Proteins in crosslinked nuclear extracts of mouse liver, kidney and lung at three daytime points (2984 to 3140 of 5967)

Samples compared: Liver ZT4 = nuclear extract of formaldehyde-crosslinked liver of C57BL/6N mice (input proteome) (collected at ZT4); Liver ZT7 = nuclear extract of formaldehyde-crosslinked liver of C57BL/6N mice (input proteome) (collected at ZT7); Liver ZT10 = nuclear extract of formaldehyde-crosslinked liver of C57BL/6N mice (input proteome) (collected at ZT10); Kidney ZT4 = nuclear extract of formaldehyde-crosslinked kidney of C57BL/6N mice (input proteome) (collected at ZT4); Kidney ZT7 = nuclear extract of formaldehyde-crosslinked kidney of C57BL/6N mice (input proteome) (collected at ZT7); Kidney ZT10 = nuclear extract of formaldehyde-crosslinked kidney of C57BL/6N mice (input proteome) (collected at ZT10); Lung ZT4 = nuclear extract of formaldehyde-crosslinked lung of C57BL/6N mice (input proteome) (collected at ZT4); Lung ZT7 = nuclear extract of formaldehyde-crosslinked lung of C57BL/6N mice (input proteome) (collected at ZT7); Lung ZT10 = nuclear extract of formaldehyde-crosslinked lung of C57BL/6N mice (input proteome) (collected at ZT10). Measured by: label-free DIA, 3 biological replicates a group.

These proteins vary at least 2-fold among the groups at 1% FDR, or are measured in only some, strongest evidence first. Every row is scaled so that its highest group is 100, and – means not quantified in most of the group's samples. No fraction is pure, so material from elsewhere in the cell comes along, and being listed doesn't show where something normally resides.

Gene,Liver ZT4,Liver ZT7,Liver ZT10,Kidney ZT4,Kidney ZT7,Kidney ZT10,Lung ZT4,Lung ZT7,Lung ZT10
Atp5mf,77,28,84,67,55,100,23,26,22
Eif2d,69,100,94,28,39,40,52,50,55
Cald1,40,45,28,52,51,25,79,86,100
Riox2,71,100,55,46,48,66,27,32,33
Znf330,57,100,61,99,68,64,38,25,31
Kif3a,48,43,29,72,81,100,91,72,82
Rabgap1l,28,23,43,45,55,90,100,80,70
Ripk2,33,42,47,29,35,51,100,92,54
Atad2,54,79,40,15,22,32,60,40,100
Igkv5-39,–,–,–,100,14,–,33,41,27
Gfus,60,34,75,69,28,100,50,79,32
Mmp19,–,–,33,18,–,–,76,62,100
Rps8,49,100,78,19,24,32,16,18,30
Osbpl8,32,27,32,59,75,100,39,36,50
Apex1,49,100,66,31,22,51,36,54,53
Ston2,25,42,21,40,31,100,33,36,44
Rab6a,40,28,47,75,45,60,78,100,66
Slx9,78,100,35,53,44,21,24,22,38
Nfat5,–,27,–,50,70,63,94,100,96
Atp2c1,16,17,34,–,29,65,73,88,100
Crybg1,83,100,75,51,41,20,–,–,–
Cutc,68,68,100,67,54,63,22,–,–
Rps15a,47,100,86,34,27,41,21,20,25
Prpf40a,100,100,42,75,74,31,32,30,47
Atp5pf,77,18,61,100,67,60,35,41,26
Rab23,–,–,–,20,–,24,98,100,90
Slc5a12,–,–,–,20,18,100,–,–,–
Cd99l2,27,37,68,66,62,37,95,100,76
Hsp90b1,76,36,69,34,30,37,70,100,66
Ogfr,38,29,61,47,38,45,66,100,55
Pgm5,–,40,–,31,10,30,93,96,100
Afg2b,79,100,82,26,39,49,34,28,35
Naaa,18,–,14,79,46,25,98,100,49
Mcm5,38,44,40,16,28,34,100,64,57
Get3,35,36,51,98,91,100,51,52,50
Scpep1,69,49,79,100,65,67,19,35,–
Tpr,100,98,45,81,87,43,35,31,50
Cpb1,–,–,100,–,15,–,–,–,–
Sri,25,24,20,100,79,56,63,65,52
Proser2,92,100,67,22,31,24,47,58,81
Pcdhgb6,–,–,–,30,20,–,100,77,100
Gys1,–,16,21,34,44,100,57,37,35
Kalrn,–,9,12,100,–,–,47,51,81
Poldip3,86,100,45,72,63,50,42,31,50
Pax2,–,–,–,100,60,51,19,–,–
Chmp6,23,28,29,88,63,66,84,100,90
Abca6,70,69,100,33,–,–,17,11,8
Alox15,–,–,–,–,–,19,100,75,75
Mecom,–,–,–,76,100,73,28,27,49
Rps24,47,100,98,37,44,46,23,21,32
Kpna3,89,100,82,55,66,51,50,47,34
Sema4b,–,–,–,100,76,90,28,42,36
Rplp2,100,96,62,55,45,21,25,27,25
Rpl4,53,100,92,23,31,35,17,16,31
Wipi2,55,70,87,100,83,99,31,31,38
Apobec2,–,–,4,–,–,–,100,6,15
Kif13b,70,78,100,29,30,42,38,37,41
Gas2l1,22,25,27,–,24,21,77,85,100
Fmn1,–,–,–,47,67,100,18,–,30
Snrpd2,86,100,54,88,66,63,39,30,40
Dpp3,38,23,70,29,32,50,66,100,40
Rpl15,40,100,77,18,25,38,12,12,20
Tecr,53,84,100,15,21,48,19,22,24
Ccnt1,88,100,56,46,44,46,35,32,41
Nup54,63,76,32,100,64,41,32,32,26
Guf1,43,45,60,28,53,100,–,14,16
Ykt6,28,66,51,98,90,68,87,100,81
Rps2,59,100,98,21,30,37,22,21,33
Ensa,21,–,61,50,38,24,64,100,53
Fry,–,–,–,–,20,32,71,68,100
Hmgn2,47,26,21,49,48,30,74,100,98
Gramd2b,59,82,100,71,69,61,–,15,19
Fnta,28,29,45,65,44,76,97,100,56
Grb2,30,32,36,59,51,31,94,100,76
Ralbp1,33,33,35,41,49,49,90,85,100
Llgl1,–,–,–,17,15,25,76,75,100
Gpsm3,–,–,–,24,24,–,97,100,66
Neo1,56,50,45,62,50,31,80,94,100
Adcy8,100,94,–,27,26,23,22,25,36
Cdk5rap3,97,100,82,61,42,35,39,36,41
Pipox,63,50,90,62,100,66,–,–,–
Msrb3,20,17,17,45,31,21,100,99,51
Nfia,95,89,100,35,47,44,58,59,64
Abcf1,82,100,91,36,42,50,42,41,38
Hars1,61,51,77,35,37,95,68,100,60
Kidins220,33,46,57,87,100,79,41,34,55
Ang,86,89,100,95,49,98,35,30,36
Tbcb,31,41,62,51,43,100,56,89,46
Phactr1,–,–,–,37,27,38,100,93,94
Casp3,54,37,100,40,31,40,45,59,39
Chchd5,38,27,28,100,71,51,16,17,–
Dock8,21,51,21,45,57,92,76,85,100
Reps2,38,39,42,59,62,37,100,93,99
Rab43,100,66,90,44,22,50,43,46,33
Cdkn2aip,81,100,57,47,48,38,33,43,39
Slc16a7,11,9,20,11,15,21,100,49,43
Gca,23,–,28,100,66,59,38,54,53
Evc,–,–,–,61,75,100,–,27,25
Eefsec,48,97,100,27,38,56,21,18,18
Nfkb2,31,50,39,26,32,56,87,84,100
Bak1,56,24,44,18,15,50,56,70,100
Cd14,–,–,–,43,26,–,100,99,51
Crkl,38,27,42,51,50,25,89,100,58
Ociad2,100,76,55,55,29,25,24,28,22
Tmed1,38,17,32,100,49,41,35,29,23
Apbb1,–,–,–,–,17,–,100,93,98
Snrnp40,66,100,42,58,53,46,41,30,43
Dennd2a,21,20,–,–,–,–,54,51,100
Llgl2,22,35,29,45,50,100,72,78,90
Zc3h15,75,100,49,50,48,29,26,25,26
Igkv4-55,–,–,–,100,19,–,17,27,–
Snx7,33,29,39,100,86,96,59,63,54
Arf2,22,36,35,66,41,99,67,100,66
Ptpre,–,21,10,–,18,–,81,88,100
Fryl,29,28,37,19,33,48,64,72,100
Zbtb7b,84,100,65,47,86,20,–,–,–
Enpp2,–,–,–,100,–,95,20,25,28
Nat10,62,100,67,17,40,22,21,–,48
Zfyve16,36,28,38,84,100,88,44,71,54
Nsun4,57,72,68,48,51,100,24,22,–
Cfp,27,20,21,100,25,15,40,50,33
Atad5,45,73,–,38,43,27,83,98,100
Rabep2,40,25,42,85,74,55,100,95,84
Znf318,100,97,91,61,87,63,33,30,22
Myo7b,24,–,9,40,43,100,14,–,–
Eef1d,80,100,58,42,37,21,33,34,35
Ptp4a2,39,37,41,88,56,70,87,100,70
Arf5,30,67,43,26,22,44,39,100,64
Taldo1,47,31,71,100,87,68,51,66,45
Wbp11,75,100,32,60,58,21,20,18,24
Lrrc8a,20,27,18,25,32,40,76,79,100
Pnpt1,72,45,100,37,43,97,24,22,20
Glrx2,34,39,41,100,64,69,34,26,25
Gm49416,55,25,30,100,73,28,43,16,46
Nfu1,34,24,31,100,95,46,32,39,22
Cyth1,–,32,32,32,43,34,100,94,95
H1-3,81,52,34,64,67,32,59,52,100
Rph3al,–,–,–,100,73,88,38,25,23
Srm,53,67,100,35,34,35,74,84,43
Srpra,53,79,100,16,17,30,25,24,30
Sumo2,57,35,46,31,39,30,62,97,100
Rgl1,–,–,–,26,45,100,11,–,30
Cuedc1,–,–,–,76,65,24,100,76,92
Igf2bp3,47,100,–,51,80,20,31,41,41
Slc67a1,18,28,33,24,36,100,–,–,–
Timm50,99,44,88,92,96,100,37,44,42
Nudt2,–,18,27,73,100,77,60,80,35
Cdc42bpa,45,24,25,27,21,36,65,65,100
Dnmt1,45,66,46,30,38,58,100,67,93
Luzp1,51,54,27,89,94,44,81,71,100
Ptpmt1,63,81,100,28,27,46,19,20,23
Col14a1,50,37,31,100,91,68,48,38,49
Rpp25l,79,100,48,36,35,19,22,30,24
Ckmt2,–,–,43,–,–,–,100,17,18
Tp53bp2,38,56,27,54,52,29,78,71,100
Ppfibp2,86,100,91,39,38,36,68,54,59
Myh13,6,11,8,–,9,14,100,9,41